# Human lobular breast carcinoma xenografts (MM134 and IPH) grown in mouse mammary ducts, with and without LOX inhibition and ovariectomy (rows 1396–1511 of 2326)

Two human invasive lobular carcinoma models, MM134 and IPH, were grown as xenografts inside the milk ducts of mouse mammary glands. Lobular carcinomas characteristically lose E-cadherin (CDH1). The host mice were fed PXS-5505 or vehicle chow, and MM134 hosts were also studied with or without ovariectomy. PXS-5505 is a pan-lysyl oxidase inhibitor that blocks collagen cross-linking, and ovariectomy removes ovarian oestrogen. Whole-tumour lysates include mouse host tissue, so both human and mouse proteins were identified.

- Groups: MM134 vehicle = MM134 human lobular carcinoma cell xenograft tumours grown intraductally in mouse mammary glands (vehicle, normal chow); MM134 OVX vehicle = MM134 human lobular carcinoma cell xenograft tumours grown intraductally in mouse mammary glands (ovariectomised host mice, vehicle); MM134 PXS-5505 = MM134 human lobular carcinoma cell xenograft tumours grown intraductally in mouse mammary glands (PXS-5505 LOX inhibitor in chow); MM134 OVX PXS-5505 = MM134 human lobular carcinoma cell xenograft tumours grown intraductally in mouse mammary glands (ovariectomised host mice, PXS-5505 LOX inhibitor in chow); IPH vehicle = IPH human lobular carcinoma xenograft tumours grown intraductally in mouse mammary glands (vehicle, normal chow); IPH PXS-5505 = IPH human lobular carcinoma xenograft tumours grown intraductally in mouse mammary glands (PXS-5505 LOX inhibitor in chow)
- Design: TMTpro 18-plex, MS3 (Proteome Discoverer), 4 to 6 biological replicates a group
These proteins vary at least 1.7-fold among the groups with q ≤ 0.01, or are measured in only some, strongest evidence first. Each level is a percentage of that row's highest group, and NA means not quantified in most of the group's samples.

- CYP20A1, Cytochrome P450 20A1 [Q6UW02] [MM134 vehicle = 34, MM134 OVX vehicle = 39, MM134 PXS-5505 = 35, MM134 OVX PXS-5505 = 37, IPH vehicle = 100, IPH PXS-5505 = 85]
- TOP2B, DNA topoisomerase 2-beta [Q02880] [MM134 vehicle = 100, MM134 OVX vehicle = 67, MM134 PXS-5505 = 78, MM134 OVX PXS-5505 = 60, IPH vehicle = 33, IPH PXS-5505 = 30]
- SEC23B, Protein transport protein Sec23B [Q15437] [MM134 vehicle = 43, MM134 OVX vehicle = 44, MM134 PXS-5505 = 43, MM134 OVX PXS-5505 = 37, IPH vehicle = 100, IPH PXS-5505 = 94]
- BANF1, Barrier-to-autointegration factor [O75531] [MM134 vehicle = 64, MM134 OVX vehicle = 49, MM134 PXS-5505 = 44, MM134 OVX PXS-5505 = 48, IPH vehicle = 96, IPH PXS-5505 = 100]
- SERINC3, Serine incorporator 3 [Q13530] [MM134 vehicle = 53, MM134 OVX vehicle = 45, MM134 PXS-5505 = 44, MM134 OVX PXS-5505 = 42, IPH vehicle = 100, IPH PXS-5505 = 90]
- GCLC, Glutamate--cysteine ligase catalytic subunit [P48506] [MM134 vehicle = 50, MM134 OVX vehicle = 46, MM134 PXS-5505 = 42, MM134 OVX PXS-5505 = 48, IPH vehicle = 100, IPH PXS-5505 = 87]
- TFRC, Transferrin receptor protein 1 [P02786] [MM134 vehicle = 82, MM134 OVX vehicle = 38, MM134 PXS-5505 = 54, MM134 OVX PXS-5505 = 43, IPH vehicle = 100, IPH PXS-5505 = 94]
- GSR, Glutathione reductase, mitochondrial [P00390] [MM134 vehicle = 100, MM134 OVX vehicle = 80, MM134 PXS-5505 = 58, MM134 OVX PXS-5505 = 76, IPH vehicle = 52, IPH PXS-5505 = 42]
- PFKFB2, 6-phosphofructo-2-kinase/fructose-2,6-bisphosphatase 2 [O60825] [MM134 vehicle = 52, MM134 OVX vehicle = 46, MM134 PXS-5505 = 44, MM134 OVX PXS-5505 = 50, IPH vehicle = 100, IPH PXS-5505 = 89]
- HNRNPK, Heterogeneous nuclear ribonucleoprotein K [P61978] [MM134 vehicle = 100, MM134 OVX vehicle = 84, MM134 PXS-5505 = 78, MM134 OVX PXS-5505 = 76, IPH vehicle = 54, IPH PXS-5505 = 53]
- PPM1A, Protein phosphatase 1A [P35813] [MM134 vehicle = 100, MM134 OVX vehicle = 96, MM134 PXS-5505 = 84, MM134 OVX PXS-5505 = 100, IPH vehicle = 52, IPH PXS-5505 = 44]
- DDX60, Probable ATP-dependent RNA helicase DDX60 [Q8IY21] [MM134 vehicle = 50, MM134 OVX vehicle = 37, MM134 PXS-5505 = 42, MM134 OVX PXS-5505 = 29, IPH vehicle = 100, IPH PXS-5505 = 86]
- THAP4, Peroxynitrite isomerase THAP4 [Q8WY91] [MM134 vehicle = 90, MM134 OVX vehicle = 88, MM134 PXS-5505 = 100, MM134 OVX PXS-5505 = 95, IPH vehicle = 53, IPH PXS-5505 = 46]
- RPSA, Small ribosomal subunit protein uS2 [P08865] [MM134 vehicle = 96, MM134 OVX vehicle = 80, MM134 PXS-5505 = 100, MM134 OVX PXS-5505 = 91, IPH vehicle = 51, IPH PXS-5505 = 49]
- YWHAQ, 14-3-3 protein theta [P27348] [MM134 vehicle = 88, MM134 OVX vehicle = 95, MM134 PXS-5505 = 86, MM134 OVX PXS-5505 = 100, IPH vehicle = 60, IPH PXS-5505 = 55]
- RTN4IP1, NAD(P)H oxidoreductase RTN4IP1, mitochondrial [Q8WWV3] [MM134 vehicle = 45, MM134 OVX vehicle = 54, MM134 PXS-5505 = 50, MM134 OVX PXS-5505 = 48, IPH vehicle = 100, IPH PXS-5505 = 94]
- HYCC2, Hyccin 2 [Q8IXS8] [MM134 vehicle = 48, MM134 OVX vehicle = 43, MM134 PXS-5505 = 51, MM134 OVX PXS-5505 = 41, IPH vehicle = 100, IPH PXS-5505 = 86]
- PTBP1, Polypyrimidine tract-binding protein 1 [P26599] [MM134 vehicle = 100, MM134 OVX vehicle = 93, MM134 PXS-5505 = 94, MM134 OVX PXS-5505 = 92, IPH vehicle = 54, IPH PXS-5505 = 49]
- CNOT11, CCR4-NOT transcription complex subunit 11 [Q9UKZ1] [MM134 vehicle = 56, MM134 OVX vehicle = 48, MM134 PXS-5505 = 51, MM134 OVX PXS-5505 = 41, IPH vehicle = 100, IPH PXS-5505 = 94]
- RAB4B, Ras-related protein Rab-4B [P61018] [MM134 vehicle = 50, MM134 OVX vehicle = 43, MM134 PXS-5505 = 43, MM134 OVX PXS-5505 = 42, IPH vehicle = 100, IPH PXS-5505 = 98]
- SRP72, Signal recognition particle subunit SRP72 [O76094] [MM134 vehicle = 56, MM134 OVX vehicle = 50, MM134 PXS-5505 = 64, MM134 OVX PXS-5505 = 50, IPH vehicle = 100, IPH PXS-5505 = 97]
- ITPK1, Inositol-tetrakisphosphate 1-kinase [Q13572] [MM134 vehicle = 100, MM134 OVX vehicle = 64, MM134 PXS-5505 = 74, MM134 OVX PXS-5505 = 63, IPH vehicle = 44, IPH PXS-5505 = 43]
- OXNAD1, Oxidoreductase NAD-binding domain-containing protein 1 [Q96HP4] [MM134 vehicle = 51, MM134 OVX vehicle = 58, MM134 PXS-5505 = 49, MM134 OVX PXS-5505 = 57, IPH vehicle = 100, IPH PXS-5505 = 91]
- FAM89B, Leucine repeat adapter protein 25 [Q8N5H3] [MM134 vehicle = 97, MM134 OVX vehicle = 74, MM134 PXS-5505 = 100, MM134 OVX PXS-5505 = 55, IPH vehicle = 33, IPH PXS-5505 = 37]
- ACO2, Aconitate hydratase, mitochondrial [Q99798] [MM134 vehicle = 93, MM134 OVX vehicle = 100, MM134 PXS-5505 = 96, MM134 OVX PXS-5505 = 98, IPH vehicle = 52, IPH PXS-5505 = 51]
- SLC41A3, Solute carrier family 41 member 3 [Q96GZ6] [MM134 vehicle = 41, MM134 OVX vehicle = 36, MM134 PXS-5505 = 36, MM134 OVX PXS-5505 = 42, IPH vehicle = 100, IPH PXS-5505 = 90]
- STXBP1, Syntaxin-binding protein 1 [P61764] [MM134 vehicle = 47, MM134 OVX vehicle = 62, MM134 PXS-5505 = 56, MM134 OVX PXS-5505 = 61, IPH vehicle = 100, IPH PXS-5505 = 98]
- MAGT1, Dolichyl-diphosphooligosaccharide--protein glycosyltransferase subunit MAGT1 [Q9H0U3] [MM134 vehicle = 43, MM134 OVX vehicle = 30, MM134 PXS-5505 = 42, MM134 OVX PXS-5505 = 26, IPH vehicle = 93, IPH PXS-5505 = 100]
- SLC35A1, CMP-sialic acid transporter [P78382] [MM134 vehicle = 32, MM134 OVX vehicle = 38, MM134 PXS-5505 = 29, MM134 OVX PXS-5505 = 29, IPH vehicle = 100, IPH PXS-5505 = 84]
- RIDA, 2-iminobutanoate/2-iminopropanoate deaminase [P52758] [MM134 vehicle = 57, MM134 OVX vehicle = 58, MM134 PXS-5505 = 45, MM134 OVX PXS-5505 = 58, IPH vehicle = 100, IPH PXS-5505 = 100]
- DDT, D-dopachrome decarboxylase [P30046] [MM134 vehicle = 100, MM134 OVX vehicle = 80, MM134 PXS-5505 = 81, MM134 OVX PXS-5505 = 79, IPH vehicle = 49, IPH PXS-5505 = 53]
- POLR1G, DNA-directed RNA polymerase I subunit RPA34 [O15446] [MM134 vehicle = 100, MM134 OVX vehicle = 73, MM134 PXS-5505 = 79, MM134 OVX PXS-5505 = 82, IPH vehicle = 44, IPH PXS-5505 = 43]
- Ikbip, Inhibitor of nuclear factor kappa-B kinase-interacting protein [Q9DBZ1] from Mus musculus [MM134 vehicle = 60, MM134 OVX vehicle = 39, MM134 PXS-5505 = 56, MM134 OVX PXS-5505 = 45, IPH vehicle = 100, IPH PXS-5505 = 99]
- EIF4G1, Eukaryotic translation initiation factor 4 gamma 1 [Q04637] [MM134 vehicle = 50, MM134 OVX vehicle = 37, MM134 PXS-5505 = 45, MM134 OVX PXS-5505 = 36, IPH vehicle = 100, IPH PXS-5505 = 90]
- NHSL3, NHS-like protein 3 [Q9P206] [MM134 vehicle = 100, MM134 OVX vehicle = 93, MM134 PXS-5505 = 81, MM134 OVX PXS-5505 = 87, IPH vehicle = 46, IPH PXS-5505 = 43]
- SEC62, Translocation protein SEC62 [Q99442] [MM134 vehicle = 45, MM134 OVX vehicle = 32, MM134 PXS-5505 = 28, MM134 OVX PXS-5505 = 24, IPH vehicle = 100, IPH PXS-5505 = 88]
- HNRNPC, Heterogeneous nuclear ribonucleoproteins C1/C2 [P07910] [MM134 vehicle = 100, MM134 OVX vehicle = 78, MM134 PXS-5505 = 69, MM134 OVX PXS-5505 = 46, IPH vehicle = 37, IPH PXS-5505 = 42]
- PDCL3, Phosducin-like protein 3 [Q9H2J4] [MM134 vehicle = 57, MM134 OVX vehicle = 48, MM134 PXS-5505 = 56, MM134 OVX PXS-5505 = 50, IPH vehicle = 86, IPH PXS-5505 = 100]
- MTR, Methionine synthase [Q99707] [MM134 vehicle = 100, MM134 OVX vehicle = 94, MM134 PXS-5505 = 90, MM134 OVX PXS-5505 = 90, IPH vehicle = 53, IPH PXS-5505 = 46]
- Ss18l1, Calcium-responsive transactivator [Q8BW22] from Mus musculus [MM134 vehicle = 100, MM134 OVX vehicle = 85, MM134 PXS-5505 = 83, MM134 OVX PXS-5505 = 93, IPH vehicle = 49, IPH PXS-5505 = 53]
- Metap1, Methionine aminopeptidase 1 [Q8BP48] from Mus musculus [MM134 vehicle = 93, MM134 OVX vehicle = 82, MM134 PXS-5505 = 100, MM134 OVX PXS-5505 = 80, IPH vehicle = 55, IPH PXS-5505 = 47]
- RO60, RNA-binding protein RO60 [P10155] [MM134 vehicle = 100, MM134 OVX vehicle = 90, MM134 PXS-5505 = 76, MM134 OVX PXS-5505 = 70, IPH vehicle = 43, IPH PXS-5505 = 37]
- Serpina3k, Serine protease inhibitor A3K [P07759] from Mus musculus [MM134 vehicle = 48, MM134 OVX vehicle = 91, MM134 PXS-5505 = 64, MM134 OVX PXS-5505 = 100, IPH vehicle = 30, IPH PXS-5505 = 76]
- NUDT14, Uridine diphosphate glucose pyrophosphatase NUDT14 [O95848] [MM134 vehicle = 87, MM134 OVX vehicle = 82, MM134 PXS-5505 = 100, MM134 OVX PXS-5505 = 84, IPH vehicle = 47, IPH PXS-5505 = 53]
- CDH3, Cadherin-3 [P22223] [MM134 vehicle = 51, MM134 OVX vehicle = 67, MM134 PXS-5505 = 47, MM134 OVX PXS-5505 = 63, IPH vehicle = 90, IPH PXS-5505 = 100]
- TMEM175, Endosomal/lysosomal proton channel TMEM175 [Q9BSA9] [MM134 vehicle = 41, MM134 OVX vehicle = 39, MM134 PXS-5505 = 42, MM134 OVX PXS-5505 = 43, IPH vehicle = 100, IPH PXS-5505 = 97]
- Col12a1, Collagen alpha-1(XII) chain [Q60847] from Mus musculus [MM134 vehicle = 100, MM134 OVX vehicle = 31, MM134 PXS-5505 = 39, MM134 OVX PXS-5505 = 43, IPH vehicle = 74, IPH PXS-5505 = 70]
- TESC, Calcineurin B homologous protein 3 [Q96BS2] [MM134 vehicle = 88, MM134 OVX vehicle = 85, MM134 PXS-5505 = 90, MM134 OVX PXS-5505 = 100, IPH vehicle = 44, IPH PXS-5505 = 47]
- GPATCH11, G patch domain-containing protein 11 [Q8N954] [MM134 vehicle = 99, MM134 OVX vehicle = 100, MM134 PXS-5505 = 91, MM134 OVX PXS-5505 = 98, IPH vehicle = 45, IPH PXS-5505 = 53]
- Tmsb4x, Thymosin beta-4 [P20065] from Mus musculus [MM134 vehicle = 59, MM134 OVX vehicle = 39, MM134 PXS-5505 = 59, MM134 OVX PXS-5505 = 52, IPH vehicle = 100, IPH PXS-5505 = 99]
- SSBP3, Single-stranded DNA-binding protein 3 [Q9BWW4] [MM134 vehicle = 100, MM134 OVX vehicle = 68, MM134 PXS-5505 = 82, MM134 OVX PXS-5505 = 77, IPH vehicle = 53, IPH PXS-5505 = 44]
- JPT1, Jupiter microtubule associated homolog 1 [Q9UK76] [MM134 vehicle = 100, MM134 OVX vehicle = 47, MM134 PXS-5505 = 76, MM134 OVX PXS-5505 = 49, IPH vehicle = 48, IPH PXS-5505 = 42]
- AFG2B, ATPase family gene 2 protein homolog B [Q9BVQ7] [MM134 vehicle = 96, MM134 OVX vehicle = 94, MM134 PXS-5505 = 98, MM134 OVX PXS-5505 = 100, IPH vehicle = 39, IPH PXS-5505 = 36]
- H2BC12, Histone H2B type 1-K [O60814] [MM134 vehicle = 90, MM134 OVX vehicle = 99, MM134 PXS-5505 = 100, MM134 OVX PXS-5505 = 99, IPH vehicle = 53, IPH PXS-5505 = 43]
- HIBADH, 3-hydroxyisobutyrate dehydrogenase, mitochondrial [P31937] [MM134 vehicle = 49, MM134 OVX vehicle = 55, MM134 PXS-5505 = 45, MM134 OVX PXS-5505 = 49, IPH vehicle = 100, IPH PXS-5505 = 99]
- TANK, TRAF family member-associated NF-kappa-B activator [Q92844] [MM134 vehicle = 46, MM134 OVX vehicle = 47, MM134 PXS-5505 = 48, MM134 OVX PXS-5505 = 53, IPH vehicle = 100, IPH PXS-5505 = 96]
- PRCC, Proline-rich protein PRCC [Q92733] [MM134 vehicle = 100, MM134 OVX vehicle = 63, MM134 PXS-5505 = 64, MM134 OVX PXS-5505 = 68, IPH vehicle = 43, IPH PXS-5505 = 41]
- DNMT1, DNA (cytosine-5)-methyltransferase 1 [P26358] [MM134 vehicle = 100, MM134 OVX vehicle = 47, MM134 PXS-5505 = 81, MM134 OVX PXS-5505 = 47, IPH vehicle = 97, IPH PXS-5505 = 90]
- CPSF7, Cleavage and polyadenylation specificity factor subunit 7 [Q8N684] [MM134 vehicle = 100, MM134 OVX vehicle = 78, MM134 PXS-5505 = 78, MM134 OVX PXS-5505 = 80, IPH vehicle = 42, IPH PXS-5505 = 45]
- LDHA, L-lactate dehydrogenase A chain [P00338] [MM134 vehicle = 100, MM134 OVX vehicle = 91, MM134 PXS-5505 = 76, MM134 OVX PXS-5505 = 81, IPH vehicle = 43, IPH PXS-5505 = 40]
- LRPAP1, Alpha-2-macroglobulin receptor-associated protein [P30533] [MM134 vehicle = 59, MM134 OVX vehicle = 45, MM134 PXS-5505 = 66, MM134 OVX PXS-5505 = 45, IPH vehicle = 100, IPH PXS-5505 = 100]
- ESYT1, Extended synaptotagmin-1 [Q9BSJ8] [MM134 vehicle = 63, MM134 OVX vehicle = 35, MM134 PXS-5505 = 36, MM134 OVX PXS-5505 = 32, IPH vehicle = 100, IPH PXS-5505 = 93]
- CDK7, Cyclin-dependent kinase 7 [P50613] [MM134 vehicle = 100, MM134 OVX vehicle = 94, MM134 PXS-5505 = 90, MM134 OVX PXS-5505 = 88, IPH vehicle = 56, IPH PXS-5505 = 49]
- TIMM10B, Mitochondrial import inner membrane translocase subunit Tim10 B [Q9Y5J6] [MM134 vehicle = 84, MM134 OVX vehicle = 98, MM134 PXS-5505 = 97, MM134 OVX PXS-5505 = 100, IPH vehicle = 63, IPH PXS-5505 = 49]
- KPNA3, Importin subunit alpha-4 [O00505] [MM134 vehicle = 56, MM134 OVX vehicle = 50, MM134 PXS-5505 = 62, MM134 OVX PXS-5505 = 55, IPH vehicle = 98, IPH PXS-5505 = 100]
- SAMD1, Sterile alpha motif domain-containing protein 1 [Q6SPF0] [MM134 vehicle = 100, MM134 OVX vehicle = 70, MM134 PXS-5505 = 64, MM134 OVX PXS-5505 = 69, IPH vehicle = 43, IPH PXS-5505 = 40]
- Thbs4, Thrombospondin-4 [Q9Z1T2] from Mus musculus [MM134 vehicle = 24, MM134 OVX vehicle = 29, MM134 PXS-5505 = 30, MM134 OVX PXS-5505 = 27, IPH vehicle = 100, IPH PXS-5505 = 33]
- PRKAR2A, cAMP-dependent protein kinase type II-alpha regulatory subunit [P13861] [MM134 vehicle = 100, MM134 OVX vehicle = 89, MM134 PXS-5505 = 85, MM134 OVX PXS-5505 = 95, IPH vehicle = 57, IPH PXS-5505 = 56]
- RTN4, Reticulon-4 [Q9NQC3] [MM134 vehicle = 70, MM134 OVX vehicle = 46, MM134 PXS-5505 = 48, MM134 OVX PXS-5505 = 53, IPH vehicle = 100, IPH PXS-5505 = 98]
- ZNF217, Zinc finger protein 217 [O75362] [MM134 vehicle = 42, MM134 OVX vehicle = 31, MM134 PXS-5505 = 41, MM134 OVX PXS-5505 = 31, IPH vehicle = 100, IPH PXS-5505 = 89]
- GDPD3, Lysophospholipase D GDPD3 [Q7L5L3] [MM134 vehicle = 57, MM134 OVX vehicle = 46, MM134 PXS-5505 = 35, MM134 OVX PXS-5505 = 36, IPH vehicle = 100, IPH PXS-5505 = 99]
- VAC14, Protein VAC14 homolog [Q08AM6] [MM134 vehicle = 43, MM134 OVX vehicle = 39, MM134 PXS-5505 = 40, MM134 OVX PXS-5505 = 32, IPH vehicle = 100, IPH PXS-5505 = 94]
- PDP1, [Pyruvate dehydrogenase [acetyl-transferring]]-phosphatase 1, mitochondrial [Q9P0J1] [MM134 vehicle = 49, MM134 OVX vehicle = 64, MM134 PXS-5505 = 46, MM134 OVX PXS-5505 = 55, IPH vehicle = 100, IPH PXS-5505 = 88]
- PTGFRN, Prostaglandin F2 receptor negative regulator [Q9P2B2] [MM134 vehicle = 100, MM134 OVX vehicle = 84, MM134 PXS-5505 = 42, MM134 OVX PXS-5505 = 85, IPH vehicle = 30, IPH PXS-5505 = 35]
- THEM6, Protein THEM6 [Q8WUY1] [MM134 vehicle = 46, MM134 OVX vehicle = 38, MM134 PXS-5505 = 42, MM134 OVX PXS-5505 = 26, IPH vehicle = 100, IPH PXS-5505 = 72]
- PITPNB, Phosphatidylinositol transfer protein beta isoform [P48739] [MM134 vehicle = 100, MM134 OVX vehicle = 72, MM134 PXS-5505 = 82, MM134 OVX PXS-5505 = 74, IPH vehicle = 44, IPH PXS-5505 = 44]
- DNAJC10, DnaJ homolog subfamily C member 10 [Q8IXB1] [MM134 vehicle = 41, MM134 OVX vehicle = 36, MM134 PXS-5505 = 36, MM134 OVX PXS-5505 = 34, IPH vehicle = 100, IPH PXS-5505 = 95]
- HEXD, Hexosaminidase D [Q8WVB3] [MM134 vehicle = 100, MM134 OVX vehicle = 93, MM134 PXS-5505 = 73, MM134 OVX PXS-5505 = 86, IPH vehicle = 44, IPH PXS-5505 = 44]
- RAP1GAP2, Rap1 GTPase-activating protein 2 [Q684P5] [MM134 vehicle = 100, MM134 OVX vehicle = 58, MM134 PXS-5505 = 85, MM134 OVX PXS-5505 = 61, IPH vehicle = 45, IPH PXS-5505 = 44]
- YWHAE, 14-3-3 protein epsilon [P62258] [MM134 vehicle = 94, MM134 OVX vehicle = 88, MM134 PXS-5505 = 88, MM134 OVX PXS-5505 = 100, IPH vehicle = 50, IPH PXS-5505 = 46]
- TOP2A, DNA topoisomerase 2-alpha [P11388] [MM134 vehicle = 100, MM134 OVX vehicle = 39, MM134 PXS-5505 = 80, MM134 OVX PXS-5505 = 37, IPH vehicle = 68, IPH PXS-5505 = 72]
- CLUH, Clustered mitochondria protein homolog [O75153] [MM134 vehicle = 42, MM134 OVX vehicle = 33, MM134 PXS-5505 = 38, MM134 OVX PXS-5505 = 32, IPH vehicle = 100, IPH PXS-5505 = 94]
- KLC4, Kinesin light chain 4 [Q9NSK0] [MM134 vehicle = 95, MM134 OVX vehicle = 98, MM134 PXS-5505 = 86, MM134 OVX PXS-5505 = 100, IPH vehicle = 51, IPH PXS-5505 = 49]
- SLC25A5, ADP/ATP translocase 2 [P05141] [MM134 vehicle = 44, MM134 OVX vehicle = 50, MM134 PXS-5505 = 54, MM134 OVX PXS-5505 = 48, IPH vehicle = 99, IPH PXS-5505 = 100]
- NKIRAS1, NF-kappa-B inhibitor-interacting Ras-like protein 1 [Q9NYS0] [MM134 vehicle = 77, MM134 OVX vehicle = 100, MM134 PXS-5505 = 71, MM134 OVX PXS-5505 = 90, IPH vehicle = 55, IPH PXS-5505 = 47]
- CACNA2D2, Voltage-dependent calcium channel subunit alpha-2/delta-2 [Q9NY47] [MM134 vehicle = 100, MM134 OVX vehicle = 92, MM134 PXS-5505 = 72, MM134 OVX PXS-5505 = 88, IPH vehicle = 49, IPH PXS-5505 = 45]
- Snx14, Sorting nexin-14 [Q8BHY8] from Mus musculus [MM134 vehicle = 37, MM134 OVX vehicle = 42, MM134 PXS-5505 = 41, MM134 OVX PXS-5505 = 37, IPH vehicle = 100, IPH PXS-5505 = 97]
- CS, Citrate synthase, mitochondrial [O75390] [MM134 vehicle = 45, MM134 OVX vehicle = 46, MM134 PXS-5505 = 36, MM134 OVX PXS-5505 = 45, IPH vehicle = 100, IPH PXS-5505 = 87]
- ZBTB8OS, Protein archease [Q8IWT0] [MM134 vehicle = 100, MM134 OVX vehicle = 83, MM134 PXS-5505 = 79, MM134 OVX PXS-5505 = 100, IPH vehicle = 44, IPH PXS-5505 = 54]
- PABPC4, Polyadenylate-binding protein 4 [Q13310] [MM134 vehicle = 100, MM134 OVX vehicle = 62, MM134 PXS-5505 = 96, MM134 OVX PXS-5505 = 66, IPH vehicle = 50, IPH PXS-5505 = 53]
- EFHD1, EF-hand domain-containing protein D1 [Q9BUP0] [MM134 vehicle = 63, MM134 OVX vehicle = 50, MM134 PXS-5505 = 58, MM134 OVX PXS-5505 = 49, IPH vehicle = 100, IPH PXS-5505 = 89]
- ADSL, Adenylosuccinate lyase [P30566] [MM134 vehicle = 100, MM134 OVX vehicle = 67, MM134 PXS-5505 = 74, MM134 OVX PXS-5505 = 58, IPH vehicle = 45, IPH PXS-5505 = 36]
- ARFGAP1, ADP-ribosylation factor GTPase-activating protein 1 [Q8N6T3] [MM134 vehicle = 51, MM134 OVX vehicle = 40, MM134 PXS-5505 = 39, MM134 OVX PXS-5505 = 47, IPH vehicle = 100, IPH PXS-5505 = 95]
- MKRN1, E3 ubiquitin-protein ligase makorin-1 [Q9UHC7] [MM134 vehicle = 54, MM134 OVX vehicle = 52, MM134 PXS-5505 = 50, MM134 OVX PXS-5505 = 54, IPH vehicle = 100, IPH PXS-5505 = 99]
- ARL3, ADP-ribosylation factor-like protein 3 [P36405] [MM134 vehicle = 100, MM134 OVX vehicle = 81, MM134 PXS-5505 = 93, MM134 OVX PXS-5505 = 90, IPH vehicle = 45, IPH PXS-5505 = 49]
- ZNFX1, NFX1-type zinc finger-containing protein 1 [Q9P2E3] [MM134 vehicle = 51, MM134 OVX vehicle = 49, MM134 PXS-5505 = 53, MM134 OVX PXS-5505 = 47, IPH vehicle = 100, IPH PXS-5505 = 100]
- SNX9, Sorting nexin-9 [Q9Y5X1] [MM134 vehicle = 54, MM134 OVX vehicle = 49, MM134 PXS-5505 = 50, MM134 OVX PXS-5505 = 43, IPH vehicle = 100, IPH PXS-5505 = 81]
- CAPZA2, F-actin-capping protein subunit alpha-2 [P47755] [MM134 vehicle = 100, MM134 OVX vehicle = 88, MM134 PXS-5505 = 98, MM134 OVX PXS-5505 = 92, IPH vehicle = 54, IPH PXS-5505 = 54]
- PDCD5, Programmed cell death protein 5 [O14737] [MM134 vehicle = 100, MM134 OVX vehicle = 36, MM134 PXS-5505 = 70, MM134 OVX PXS-5505 = 30, IPH vehicle = 59, IPH PXS-5505 = 69]
- Cpt1a, Carnitine O-palmitoyltransferase 1, liver isoform [P97742] from Mus musculus [MM134 vehicle = 44, MM134 OVX vehicle = 58, MM134 PXS-5505 = 52, MM134 OVX PXS-5505 = 55, IPH vehicle = 82, IPH PXS-5505 = 100]
- NT5C, 5'(3')-deoxyribonucleotidase, cytosolic type [Q8TCD5] [MM134 vehicle = 78, MM134 OVX vehicle = 100, MM134 PXS-5505 = 76, MM134 OVX PXS-5505 = 85, IPH vehicle = 42, IPH PXS-5505 = 41]
- AK6, Adenylate kinase isoenzyme 6 [Q9Y3D8] [MM134 vehicle = 95, MM134 OVX vehicle = 93, MM134 PXS-5505 = 100, MM134 OVX PXS-5505 = 91, IPH vehicle = 48, IPH PXS-5505 = 50]
- TWF1, Twinfilin-1 [Q12792] [MM134 vehicle = 43, MM134 OVX vehicle = 50, MM134 PXS-5505 = 46, MM134 OVX PXS-5505 = 47, IPH vehicle = 100, IPH PXS-5505 = 78]
- SS18, Protein SSXT [Q15532] [MM134 vehicle = 98, MM134 OVX vehicle = 94, MM134 PXS-5505 = 84, MM134 OVX PXS-5505 = 100, IPH vehicle = 50, IPH PXS-5505 = 52]
- PSMB2, Proteasome subunit beta type-2 [P49721] [MM134 vehicle = 98, MM134 OVX vehicle = 100, MM134 PXS-5505 = 90, MM134 OVX PXS-5505 = 97, IPH vehicle = 80, IPH PXS-5505 = 36]
- TUBA1C, Tubulin alpha-1C chain [Q9BQE3] [MM134 vehicle = 48, MM134 OVX vehicle = 41, MM134 PXS-5505 = 53, MM134 OVX PXS-5505 = 38, IPH vehicle = 100, IPH PXS-5505 = 84]
- ING1, Inhibitor of growth protein 1 [Q9UK53] [MM134 vehicle = 93, MM134 OVX vehicle = 89, MM134 PXS-5505 = 81, MM134 OVX PXS-5505 = 100, IPH vehicle = 46, IPH PXS-5505 = 46]
- Ndufa12, NADH dehydrogenase [ubiquinone] 1 alpha subcomplex subunit 12 [Q7TMF3] from Mus musculus [MM134 vehicle = 38, MM134 OVX vehicle = 87, MM134 PXS-5505 = 100, MM134 OVX PXS-5505 = 90, IPH vehicle = 32, IPH PXS-5505 = 40]
- WRNIP1, ATPase WRNIP1 [Q96S55] [MM134 vehicle = 92, MM134 OVX vehicle = 82, MM134 PXS-5505 = 78, MM134 OVX PXS-5505 = 100, IPH vehicle = 38, IPH PXS-5505 = 52]
- FBXW8, F-box/WD repeat-containing protein 8 [Q8N3Y1] [MM134 vehicle = 97, MM134 OVX vehicle = 98, MM134 PXS-5505 = 89, MM134 OVX PXS-5505 = 100, IPH vehicle = 58, IPH PXS-5505 = 46]
- Coro1a, Coronin-1A [O89053] from Mus musculus [MM134 vehicle = 53, MM134 OVX vehicle = 49, MM134 PXS-5505 = 51, MM134 OVX PXS-5505 = 46, IPH vehicle = 100, IPH PXS-5505 = 95]
- COX20, Cytochrome c oxidase assembly protein COX20, mitochondrial [Q5RI15] [MM134 vehicle = 100, MM134 OVX vehicle = 70, MM134 PXS-5505 = 59, MM134 OVX PXS-5505 = 73, IPH vehicle = 26, IPH PXS-5505 = 30]
- Agap3, Arf-GAP with GTPase, ANK repeat and PH domain-containing protein 3 [Q8VHH5] from Mus musculus [MM134 vehicle = 88, MM134 OVX vehicle = 100, MM134 PXS-5505 = 96, MM134 OVX PXS-5505 = 98, IPH vehicle = 47, IPH PXS-5505 = 47]
- NSUN2, RNA cytosine C(5)-methyltransferase NSUN2 [Q08J23] [MM134 vehicle = 49, MM134 OVX vehicle = 42, MM134 PXS-5505 = 39, MM134 OVX PXS-5505 = 41, IPH vehicle = 100, IPH PXS-5505 = 87]
- CROT, Peroxisomal carnitine O-octanoyltransferase [Q9UKG9] [MM134 vehicle = 49, MM134 OVX vehicle = 58, MM134 PXS-5505 = 41, MM134 OVX PXS-5505 = 57, IPH vehicle = 100, IPH PXS-5505 = 90]
- EXOSC5, Exosome complex component RRP46 [Q9NQT4] [MM134 vehicle = 100, MM134 OVX vehicle = 76, MM134 PXS-5505 = 89, MM134 OVX PXS-5505 = 70, IPH vehicle = 42, IPH PXS-5505 = 48]